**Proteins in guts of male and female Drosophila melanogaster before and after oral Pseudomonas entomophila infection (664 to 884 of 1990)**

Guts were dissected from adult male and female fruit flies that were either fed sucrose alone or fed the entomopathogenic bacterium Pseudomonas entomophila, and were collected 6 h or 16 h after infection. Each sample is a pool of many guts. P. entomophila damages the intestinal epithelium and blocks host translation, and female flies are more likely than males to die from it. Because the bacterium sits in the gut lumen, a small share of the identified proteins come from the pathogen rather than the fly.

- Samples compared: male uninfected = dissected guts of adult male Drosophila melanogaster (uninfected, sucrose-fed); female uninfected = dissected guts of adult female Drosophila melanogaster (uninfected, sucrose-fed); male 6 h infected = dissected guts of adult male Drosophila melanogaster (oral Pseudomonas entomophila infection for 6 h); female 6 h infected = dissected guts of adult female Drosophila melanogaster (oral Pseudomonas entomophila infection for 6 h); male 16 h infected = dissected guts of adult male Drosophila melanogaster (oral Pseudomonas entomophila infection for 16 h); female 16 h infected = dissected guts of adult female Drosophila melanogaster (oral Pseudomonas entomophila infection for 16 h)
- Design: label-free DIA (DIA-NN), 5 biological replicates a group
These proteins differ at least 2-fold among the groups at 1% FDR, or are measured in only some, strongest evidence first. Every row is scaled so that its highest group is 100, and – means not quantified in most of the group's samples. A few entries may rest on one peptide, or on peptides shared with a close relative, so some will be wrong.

Symbol	Accession	Name	Organism	male uninfected	female uninfected	male 6 h infected	female 6 h infected	male 16 h infected	female 16 h infected
Ugt37B1	Q9VMG1	RE52038p	Drosophila melanogaster	100	29	98	45	73	37
Ppn	Q868Z9	Papilin	Drosophila melanogaster	69	100	48	51	43	40
Dmel\CG6028	Q95SI7	GH23390p	Drosophila melanogaster	59	33	73	42	100	64
Dmel\CG8952	Q9VXP8	Peptidase S1 domain-containing protein	Drosophila melanogaster	31	100	–	31	–	14
Piezo	M9MSG8	Piezo-type mechanosensitive ion channel component	Drosophila melanogaster	43	100	22	46	26	27
PCB	Q0E9E2	Pyruvate carboxylase	Drosophila melanogaster	74	43	100	77	96	76
Dmel\CG10513	Q9VBT7	GH13495p	Drosophila melanogaster	59	23	85	35	100	54
Acp53C14b	Q6GUR9	ACP53C14B	Drosophila melanogaster	100	–	9	–	–	–
Dmel\CG3987	Q9VFC9	GH09123p	Drosophila melanogaster	90	100	58	46	45	34
Sms	X2JGL7	Spermine synthase, isoform D	Drosophila melanogaster	48	37	84	53	100	89
Dmel\CG30269	Q9W217	Uncharacterized protein, isoform A	Drosophila melanogaster	66	100	42	65	27	42
Dmel\CG11162	Q9VYA2	Fatty acid hydroxylase domain-containing protein	Drosophila melanogaster	100	96	70	58	59	35
OtopLb	Q9VQN3	GH01206p	Drosophila melanogaster	40	100	27	27	42	32
mRpS5	Q8SYP9	Mitochondrial ribosomal protein S5, isoform A	Drosophila melanogaster	81	100	56	77	43	52
Dmel\CG11699	Q9VYX5	Transmembrane protein 242	Drosophila melanogaster	67	100	35	51	22	32
Dmel\CG10467	Q9VRU1	Aldose 1-epimerase	Drosophila melanogaster	98	43	100	50	90	45
RpL38	Q9W5N2	Large ribosomal subunit protein eL38	Drosophila melanogaster	68	100	43	68	39	59
CCT8	Q7K3J0	T-complex protein 1 subunit theta	Drosophila melanogaster	44	40	62	74	73	100
Non1	Q9V411	Nucleolar GTP-binding protein 1	Drosophila melanogaster	52	94	46	81	56	100
Hmgs	Q7K4Q9	Hydroxymethylglutaryl-CoA synthase	Drosophila melanogaster	42	39	60	61	75	100
RpL14	P55841	Large ribosomal subunit protein eL14	Drosophila melanogaster	68	100	44	75	40	59
PGAP3	Q7K0P4	Post-GPI attachment to proteins factor 3	Drosophila melanogaster	24	100	–	36	16	32
Rsf1	Q24491	RNA-binding protein Rsf1	Drosophila melanogaster	100	74	70	55	60	37
cN-IIIB	Q9W197	7-methylguanosine phosphate-specific 5'-nucleotidase	Drosophila melanogaster	31	47	49	67	64	100
Mdr49	Q00449	Multidrug resistance protein homolog 49	Drosophila melanogaster	100	47	82	59	61	39
mod	P13469	DNA-binding protein modulo	Drosophila melanogaster	47	68	51	80	61	100
c12.2	M9PHH0	C12.2, isoform B	Drosophila melanogaster	45	43	89	67	92	100
CCT1	P12613	T-complex protein 1 subunit alpha	Drosophila melanogaster	49	66	58	77	71	100
CG10417	Q7K4Q5	Probable protein phosphatase CG10417	Drosophila melanogaster	54	43	93	56	100	79
zormin	M9PBJ1	Zormin, isoform J	Drosophila melanogaster	69	45	87	62	100	76
NLaz	M9PBN2	Neural lazarillo, isoform B	Drosophila melanogaster	100	67	40	76	32	48
Ssk	Q9VW87	Protein snakeskin	Drosophila melanogaster	34	100	30	38	13	36
Vinc	O46037	Vinculin	Drosophila melanogaster	56	43	87	66	100	93
flw	P48462	Serine/threonine-protein phosphatase beta isoform	Drosophila melanogaster	60	36	90	62	100	80
Ak1	Q8IQG9	Adenylate kinase 1	Drosophila melanogaster	41	–	66	37	100	55
Nmdmc	Q04448	Bifunctional methylenetetrahydrofolate dehydrogenase/cyclohydrolase, mitochondrial	Drosophila melanogaster	52	36	84	58	100	85
l(3)72Dp	Q8IQM9	Folate gamma-glutamyl hydrolase	Drosophila melanogaster	88	100	48	54	36	23
rngo	Q9VXF9	AT13091p	Drosophila melanogaster	44	34	77	46	100	82
Noa36	Q9VAU9	Zinc finger protein 330 homolog	Drosophila melanogaster	70	100	44	61	42	52
PPO2	Q9V521	Phenoloxidase 2	Drosophila melanogaster	57	26	75	55	89	100
Hacl	Q7K3B7	2-hydroxyacyl-CoA lyase	Drosophila melanogaster	48	37	93	83	100	94
Dmel\CG11737	Q9VHQ5	RE12402p	Drosophila melanogaster	89	100	65	84	48	44
Past1	Q8T8W3	AT21416p	Drosophila melanogaster	58	46	85	44	100	73
Mccc2	Q9V9A7	Probable methylcrotonoyl-CoA carboxylase beta chain, mitochondrial	Drosophila melanogaster	42	46	93	67	100	100
mRpL50	Q9V3E3	39S ribosomal protein L50, mitochondrial	Drosophila melanogaster	26	23	71	84	76	100
mt:CoI	P00399	Cytochrome c oxidase subunit 1	Drosophila melanogaster	43	100	30	52	17	37
mrva	Q9VS47	Lysosomal dipeptide transporter MFSD1	Drosophila melanogaster	93	100	58	53	44	39
pont	Q9VH07	RuvB-like helicase 1	Drosophila melanogaster	65	41	80	63	100	96
ca	Q9VAG5	Claret, isoform A	Drosophila melanogaster	53	22	74	63	100	81
Ugt35B1	Q9VGT0	UDP-glucuronosyltransferase	Drosophila melanogaster	41	22	100	47	72	65
Dmel\CG43085	Q6IL18	HDC10707	Drosophila melanogaster	–	18	–	24	–	100
CCT5	Q7KKI0	T-complex protein 1 subunit epsilon	Drosophila melanogaster	47	83	58	73	72	100
Galk	Q95U34	GH11113p	Drosophila melanogaster	71	43	85	45	100	48
DhpD	Q9VMY9	Guanine deaminase	Drosophila melanogaster	47	42	92	66	100	84
Agpat4	Q9VV49	1-Acylglycerol-3-phosphate O-acyltransferase 4, isoform A	Drosophila melanogaster	48	100	48	90	34	75
Dmel\CG13671	Q9VSG9	GH24192p	Drosophila melanogaster	64	100	32	44	24	43
Dmel\CG10514	Q9VBT6	LP23833p	Drosophila melanogaster	48	31	100	50	49	18
Bhmt	Q9VJ31	Betaine-homocysteine S-methyltransferase	Drosophila melanogaster	62	32	85	51	100	72
Tig	Q9VMD9	Tiggrin	Drosophila melanogaster	47	38	76	57	77	100
fiz	Q9VY04	Fezzik, isoform A	Drosophila melanogaster	95	49	100	60	97	51
Oseg2	Q9W040	Intraflagellar transport protein 172 homolog	Drosophila melanogaster	21	100	18	21	26	21
ND-19	Q9W125	NADH dehydrogenase [ubiquinone] 1 alpha subcomplex subunit 8	Drosophila melanogaster	67	100	44	57	43	41
Sfp70A4	B4ZJA3	GEO11768p1	Drosophila melanogaster	100	–	13	–	13	–
Dmel\CG32069	Q9VTE1	Immediate early response 3-interacting protein 1	Drosophila melanogaster	53	100	32	45	27	37
Eno	P15007	Enolase	Drosophila melanogaster	81	32	100	68	100	81
Dmel\CG7728	Q9VVC9	LD38375p	Drosophila melanogaster	54	100	35	79	52	91
p38a	O62618	Mitogen-activated protein kinase p38a	Drosophila melanogaster	26	24	89	46	98	100
mRpS14	Q9VWI3	28S ribosomal protein S14, mitochondrial	Drosophila melanogaster	75	100	56	75	43	46
mt:ND4	P18931	NADH-ubiquinone oxidoreductase chain 4	Drosophila melanogaster	38	100	27	38	16	33
miple2	M9PDI0	Midkine and pleiotrophin 2, isoform D	Drosophila melanogaster	50	100	36	45	31	40
SerRS-m	Q9VF85	Serine--tRNA ligase	Drosophila melanogaster	38	26	77	39	100	76
mt:ND3	P18930	NADH-ubiquinone oxidoreductase chain 3	Drosophila melanogaster	54	100	46	56	33	43
EG:BACH48C10.5	X2JI50	Uncharacterized protein, isoform F	Drosophila melanogaster	59	41	97	64	100	77
Non3	Q9VEB3	Ribosome production factor 2 homolog	Drosophila melanogaster	58	100	36	71	46	75
Cka	D3DML3	Connector of kinase to AP-1, isoform E	Drosophila melanogaster	44	39	90	59	100	87
anon-WO0242455.53	A1Z7S4	Uncharacterized protein, isoform D	Drosophila melanogaster	48	100	37	63	29	37
Lipt1	Q8SX78	LD05679p	Drosophila melanogaster	99	–	10	26	100	12
bel	Q9VHP0	ATP-dependent RNA helicase bel	Drosophila melanogaster	46	48	87	62	98	100
peng	O61345	Protein penguin	Drosophila melanogaster	56	100	47	79	59	91
hook	Q24185	Protein hook	Drosophila melanogaster	52	30	95	75	100	96
htpX	Q1ID18	Protease HtpX	Pseudomonas entomophila	–	–	18	100	–	27
Vha100-5	Q9VKF6	V-type proton ATPase subunit a	Drosophila melanogaster	69	100	49	67	33	47
Mys45A	Q7KKH3	Protein SDA1 homolog	Drosophila melanogaster	66	100	33	73	55	95
U2af50	Q24562	Splicing factor U2AF 50 kDa subunit	Drosophila melanogaster	32	–	68	51	100	81
CG3950	M9PDW8	Uncharacterized protein, isoform T	Drosophila melanogaster	68	41	99	69	100	70
bur	Q9VIE7	GMP synthase (glutamine-hydrolyzing)	Drosophila melanogaster	57	42	93	72	96	100
CG6693	Q9VGR7	J domain-containing protein CG6693	Drosophila melanogaster	66	100	25	39	58	56
TTLL12	Q7JVG6	LD38689p	Drosophila melanogaster	37	58	66	67	87	100
Acaa	Q9VL70	HL08109p	Drosophila melanogaster	54	42	84	58	100	83
Atat	Q9VSY4	Alpha-tubulin N-acetyltransferase 1	Drosophila melanogaster	30	23	67	33	100	55
Rpt4R	Q9VTQ9	AT06668p	Drosophila melanogaster	48	28	68	38	100	66
DmelL2	Q9VB89	FI01825p	Drosophila melanogaster	80	34	100	41	71	–
Acp53C14a	Q6GUT7	ACP53C14A	Drosophila melanogaster	100	–	14	–	13	–
Alg12	Q9VH78	Dol-P-Man:Man(7)GlcNAc(2)-PP-Dol alpha-1,6-mannosyltransferase	Drosophila melanogaster	67	100	–	50	24	30
Dmel\CG42336	B7YZF1	Uncharacterized protein, isoform D	Drosophila melanogaster	55	100	37	48	35	42
mAcon2	Q8T4D6	Aconitate hydratase, mitochondrial	Drosophila melanogaster	50	24	65	48	100	51
CG17528	Q7PLI7	Serine/threonine-protein kinase CG17528	Drosophila melanogaster	70	100	47	69	38	48
RpL3	O16797	Large ribosomal subunit protein uL3	Drosophila melanogaster	65	100	47	75	45	63
CG4928	Q9Y115	UNC93-like protein	Drosophila melanogaster	50	100	43	52	32	31
pes	B7Z031	Protein peste	Drosophila melanogaster	60	100	25	44	24	39
Ibf2	Q9VHG6	Insulator binding factor 2	Drosophila melanogaster	61	100	47	69	28	26
Gprk2	P32866	G protein-coupled receptor kinase 2	Drosophila melanogaster	57	100	27	52	24	32
Dmel\CG17855	Q9VLB2	IP09645p	Drosophila melanogaster	77	100	50	90	44	70
Dmel\CG11835	Q7KM15	Transcription factor BTF3	Drosophila melanogaster	61	23	61	63	83	100
mtd	A0A0B4K620	Mustard, isoform V	Drosophila melanogaster	79	43	100	83	89	87
Sat	Q8MRT7	SD26038p	Drosophila melanogaster	51	100	42	65	38	50
Sip1	Q7K5M6	GH04176p	Drosophila melanogaster	65	30	75	49	100	65
His4	P84040	Histone H4	Drosophila melanogaster	100	92	64	53	55	43
Dmel\CG6295	Q9VB93	RE23868p	Drosophila melanogaster	100	65	27	28	–	–
Nfs1	Q9VKD3	Cysteine desulfurase, mitochondrial	Drosophila melanogaster	73	39	100	85	100	99
Pdk	P91622	[Pyruvate dehydrogenase (acetyl-transferring)] kinase, mitochondrial	Drosophila melanogaster	56	38	100	60	92	79
RpS4	P41042	Small ribosomal subunit protein eS4	Drosophila melanogaster	60	100	43	66	41	54
RpL36	P49630	Large ribosomal subunit protein eL36	Drosophila melanogaster	62	100	43	66	37	53
Pex11ab	Q7JZE1	Peroxin 11	Drosophila melanogaster	67	100	48	65	44	48
CG5171-RC	C9QPE7	Trehalose 6-phosphate phosphatase	Drosophila melanogaster	100	29	97	46	86	34
RluA-2	Q9VKU8	Pseudouridylate synthase RPUSD2	Drosophila melanogaster	70	100	34	43	30	25
Dmel\CG1486	Q9VRG8	Pyridoxal-dependent decarboxylase domain-containing protein 1	Drosophila melanogaster	50	44	90	69	100	91
Dmel\CG12909	Q7K0D3	CG12909 protein	Drosophila melanogaster	36	67	35	66	56	100
CCT6	Q9VXQ5	Chaperonin containing TCP1 subunit 6	Drosophila melanogaster	47	56	58	61	73	100
BcDNA:RH04491	Q8MMD0	RH04491p	Drosophila melanogaster	59	100	44	63	30	56
RpS27A/RpL40	P15357	Ubiquitin-ribosomal protein eS31 fusion protein	Drosophila melanogaster	64	100	39	55	35	43
Naprt	Q9VQX4	Nicotinate phosphoribosyltransferase	Drosophila melanogaster	68	41	94	48	100	65
c(3)G	Q9VF37	Crossover suppressor on 3 of Gowen	Drosophila melanogaster	47	28	89	55	100	94
MAP1A	Q9VC48	Methionine aminopeptidase	Drosophila melanogaster	56	42	73	61	94	100
Gbeta13F	P26308	Guanine nucleotide-binding protein subunit beta-1	Drosophila melanogaster	81	33	92	68	100	75
mRpS6	Q9VZD5	Small ribosomal subunit protein bS6m	Drosophila melanogaster	78	25	87	98	98	100
Dmel\CG30495	A0A0B4KFB3	NADP-retinol dehydrogenase	Drosophila melanogaster	44	100	43	81	41	57
Cyp4d8	Q9VS79	Cytochrome P450 4d8	Drosophila melanogaster	54	100	59	92	43	53
CG17486	Q5LJP9	Asparagine synthetase domain-containing protein CG17486	Drosophila melanogaster	49	100	39	44	36	37
Rcd2	Q8SXY5	RE54525p	Drosophila melanogaster	75	100	29	41	–	–
Gpdh1	P13706	Glycerol-3-phosphate dehydrogenase [NAD(+)], cytoplasmic	Drosophila melanogaster	63	41	88	54	100	55
Dmel\CG10512	Q9VP68	Uncharacterized protein, isoform A	Drosophila melanogaster	73	44	100	82	96	86
Dmel\CG11892	Q7K025	GH09761p	Drosophila melanogaster	37	18	100	40	47	22
Dmel\CG17841	Q9V3S7	BcDNA.GH12326	Drosophila melanogaster	44	100	37	38	25	25
Ufd1	Q9VTF9	Ubiquitin fusion degradation protein 1 homolog	Drosophila melanogaster	45	40	89	67	100	94
Septin1	P42207	Septin-1	Drosophila melanogaster	75	40	91	92	92	100
Sps1	O18373	Inactive selenide, water dikinase-like protein	Drosophila melanogaster	55	38	87	55	100	85
Elp4	Q9VMQ7	Elongator complex protein 4	Drosophila melanogaster	57	47	92	70	100	96
Stat92E	Q24151	Signal transducer and transcription activator	Drosophila melanogaster	70	100	58	98	45	76
Dmel\CG13077	Q9VIT5	Ascorbate ferrireductase (transmembrane)	Drosophila melanogaster	40	100	–	34	–	23
foxo	Q95V55	Forkhead box protein O	Drosophila melanogaster	100	81	63	42	51	31
pit	Q9VD51	Probable ATP-dependent RNA helicase pitchoune	Drosophila melanogaster	36	48	48	73	69	100
Inx2	Q9V427	Innexin inx2	Drosophila melanogaster	100	95	64	62	43	33
Dmel\CG13324	A1Z979	Salivary secreted peptide	Drosophila melanogaster	23	54	9	100	–	26
Nrt	P23654	Neurotactin	Drosophila melanogaster	51	100	31	54	38	53
Noc3	Q9VI82	Nucleolar complex protein 3	Drosophila melanogaster	35	100	31	56	34	74
PAPLA1	Q9VLS7	LD21067p	Drosophila melanogaster	54	41	95	68	100	96
Gel	Q07171	Gelsolin	Drosophila melanogaster	71	41	91	63	99	100
Cyp4ad1	Q9V4T3	Probable cytochrome P450 4ad1	Drosophila melanogaster	42	46	46	100	41	71
Dmel\CG1265	Q9VZF3	Solute carrier family 66 member 3	Drosophila melanogaster	42	100	34	77	–	60
Dmel\CG5114	M9NE98	Uncharacterized protein, isoform B	Drosophila melanogaster	36	55	50	63	77	100
CG6994	Q8SY39	ATP-dependent RNA helicase	Drosophila melanogaster	55	100	42	82	63	100
GM130	Q9W289	Golgi matrix protein 130 kD	Drosophila melanogaster	48	41	90	58	100	98
CG3760	Q8MMC4	Protein CDV3 homolog	Drosophila melanogaster	54	38	85	70	91	100
RpL32	P04359	Large ribosomal subunit protein eL32	Drosophila melanogaster	60	100	41	72	40	55
TotM	Q9VMR8	Protein Turandot M	Drosophila melanogaster	–	20	–	16	–	100
Mtpalpha	Q9V397	Enoyl-CoA hydratase	Drosophila melanogaster	50	51	96	64	100	98
awd	P08879	Nucleoside diphosphate kinase	Drosophila melanogaster	56	100	34	67	31	56
Sras	Q9U1H8	CAAX prenyl protease 2	Drosophila melanogaster	25	100	–	24	–	12
BcDNA:LD24586	Q8I937	Ribosome biogenesis regulatory protein	Drosophila melanogaster	58	100	45	80	50	86
Argl	Q9VLG9	Argininosuccinate lyase, isoform B	Drosophila melanogaster	62	44	100	57	98	61
RpL30	Q9VJ19	60S ribosomal protein L30	Drosophila melanogaster	64	100	45	75	43	59
NimB2	Q7KTA1	HL01444p	Drosophila melanogaster	66	75	37	73	43	100
nclb	A1Z8D0	Periodic tryptophan protein 1 homolog	Drosophila melanogaster	41	43	69	71	85	100
RanBPM	Q4Z8K6	Ran-binding proteins 9/10 homolog	Drosophila melanogaster	56	38	91	75	100	93
CG6724	Q9VKQ3	Ribosome biogenesis protein WDR12 homolog	Drosophila melanogaster	47	55	58	74	72	100
HisRS	Q8IQX8	Histidine--tRNA ligase	Drosophila melanogaster	60	46	81	83	84	100
Idgf3	Q8MLZ7	Chitinase-like protein Idgf3	Drosophila melanogaster	57	28	52	49	70	100
PHGPx	Q8IRD3	Glutathione peroxidase	Drosophila melanogaster	82	100	54	64	54	49
RpS16	Q9W237	Small ribosomal subunit protein uS9	Drosophila melanogaster	65	100	46	71	47	62
Est-6	P08171	Esterase-6	Drosophila melanogaster	78	33	75	43	100	49
CG10616	Q9VTX8	Protein odr-4 homolog	Drosophila melanogaster	63	39	86	80	83	100
Prat2	Q967S0	Amidophosphoribosyltransferase	Drosophila melanogaster	86	44	100	44	84	37
Dmel\CG16753	Q9VZV8	LD46404p	Drosophila melanogaster	51	100	27	49	57	71
Dmel\CG17930	Q9VEW7	LP08815p	Drosophila melanogaster	69	100	41	46	34	38
Phb1	P24156	Prohibitin 1	Drosophila melanogaster	49	38	84	81	96	100
Dmel\CG3097	Q9W478	RE43153p	Drosophila melanogaster	100	74	92	48	77	41
Dmel\CG42394	Q6IKC0	HDC12925	Drosophila melanogaster	89	100	52	49	50	41
CalpB	Q9VT65	Calpain-B	Drosophila melanogaster	51	45	61	62	87	100
Svip	Q8IQC6	Uncharacterized protein, isoform A	Drosophila melanogaster	100	80	72	57	73	44
CG7639	Q9V784	SAM50-like protein CG7639	Drosophila melanogaster	51	39	100	78	91	93
DCP1	Q9W1H5	Decapping protein 1, isoform A	Drosophila melanogaster	52	28	88	65	100	93
Galphaq	P23625	G protein alpha q subunit	Drosophila melanogaster	71	100	53	50	47	41
RpL31	Q9V597	Large ribosomal subunit protein eL31	Drosophila melanogaster	68	100	47	64	43	64
Dmel\CG9259	Q9VIG3	IP12580p1	Drosophila melanogaster	40	29	100	60	94	66
scrib	Q7KRY7	Protein lap4	Drosophila melanogaster	60	48	78	49	100	73
GstE6	A1ZB71	Glutathione S transferase E6	Drosophila melanogaster	96	58	100	56	98	49
Dmel\CG11920	Q9VBY2	FI08810p	Drosophila melanogaster	28	61	62	67	79	100
Pdcd4	Q9VY91	Programmed cell death protein 4	Drosophila melanogaster	100	67	95	46	79	45
Vps24	Q9VN02	GH14561p	Drosophila melanogaster	87	100	55	69	48	49
clone	B7Z0D3	Large proline-rich protein BAG6	Drosophila melanogaster	47	43	85	55	100	98
RpLP0-like	Q7K1Q7	Ribosome assembly factor mrt4	Drosophila melanogaster	43	72	39	72	60	100
secB	Q1IG59	Protein-export protein SecB	Pseudomonas entomophila	–	–	56	100	26	44
CT19744	A0A0B4K6I6	Uncharacterized protein, isoform B	Drosophila melanogaster	60	38	100	43	95	53
Src64B	P00528	Tyrosine-protein kinase Src64B	Drosophila melanogaster	100	53	88	53	69	39
AOX3	Q9VF51	Aldehyde oxidase 3, isoform A	Drosophila melanogaster	92	100	66	53	53	44
RpL4	P09180	Large ribosomal subunit protein uL4	Drosophila melanogaster	58	100	45	68	42	60
Cyp4p1	Q9V558	Cytochrome P450 4p1	Drosophila melanogaster	57	97	56	100	45	72
Mitofilin	P91928	MICOS complex subunit Mic60	Drosophila melanogaster	64	45	95	70	100	93
Dmel\CG30376	Q7JQU6	AT13886p	Drosophila melanogaster	100	57	69	39	72	38
Yip1d1	Q9VK46	Protein YIPF	Drosophila melanogaster	75	100	42	68	37	45
Cp190	Q24478	Centrosome-associated zinc finger protein Cp190	Drosophila melanogaster	93	41	98	78	100	86
RpS25	P48588	Small ribosomal subunit protein eS25	Drosophila melanogaster	60	100	40	59	42	54
Polr1F	Q9VM72	RNA polymerase I subunit F	Drosophila melanogaster	43	100	36	58	41	53
BG:DS00797.2	X2JAD3	Glucose-6-phosphate 1-epimerase	Drosophila melanogaster	96	59	100	46	80	34
pdxB	Q1I7B3	Erythronate-4-phosphate dehydrogenase	Pseudomonas entomophila	–	–	61	100	43	53
Gip	P36951	Putative hydroxypyruvate isomerase	Drosophila melanogaster	82	48	98	46	100	45
Dmel\CG11857	A0A140SRF8	Uncharacterized protein, isoform C	Drosophila melanogaster	65	100	50	58	43	49
Naxe	Q9W2Y3	NAD(P)H-hydrate epimerase	Drosophila melanogaster	65	100	37	55	38	51
mRpL51	Q9VLJ9	Large ribosomal subunit protein mL51	Drosophila melanogaster	69	100	59	89	45	63
Dmel\CG3847	Q9W403	LD24968p	Drosophila melanogaster	82	100	58	61	60	44
CG13512	Q9W219	GEO12575p1	Drosophila melanogaster	40	85	39	80	53	100
Gmppb	Q7JZB4	Mannose-1-phosphate guanylyltransferase catalytic subunit beta	Drosophila melanogaster	61	38	87	70	100	94
Jon99Ci	P17207	Serine protease 3	Drosophila melanogaster	72	100	30	41	–	–
Dmel\CG4593	Q9W3T2	Coiled-coil domain-containing protein 25	Drosophila melanogaster	33	100	30	46	30	47
Dmel\CG14210	Q9VWF8	Coiled-coil domain-containing protein 86	Drosophila melanogaster	57	100	42	69	43	81
Rab32	A1Z7S3	Rab32, isoform B	Drosophila melanogaster	51	100	43	59	34	42
thiG	Q1IGD3	Thiazole synthase	Pseudomonas entomophila	–	–	29	100	22	34
KCNQ	A1Z856	KCNQ potassium channel, isoform F	Drosophila melanogaster	100	63	77	50	75	38
Glyctk	Q9VQC4	Glycerate kinase	Drosophila melanogaster	44	–	81	35	100	62
mscL	Q1I4K7	Large-conductance mechanosensitive channel	Pseudomonas entomophila	–	–	45	100	19	62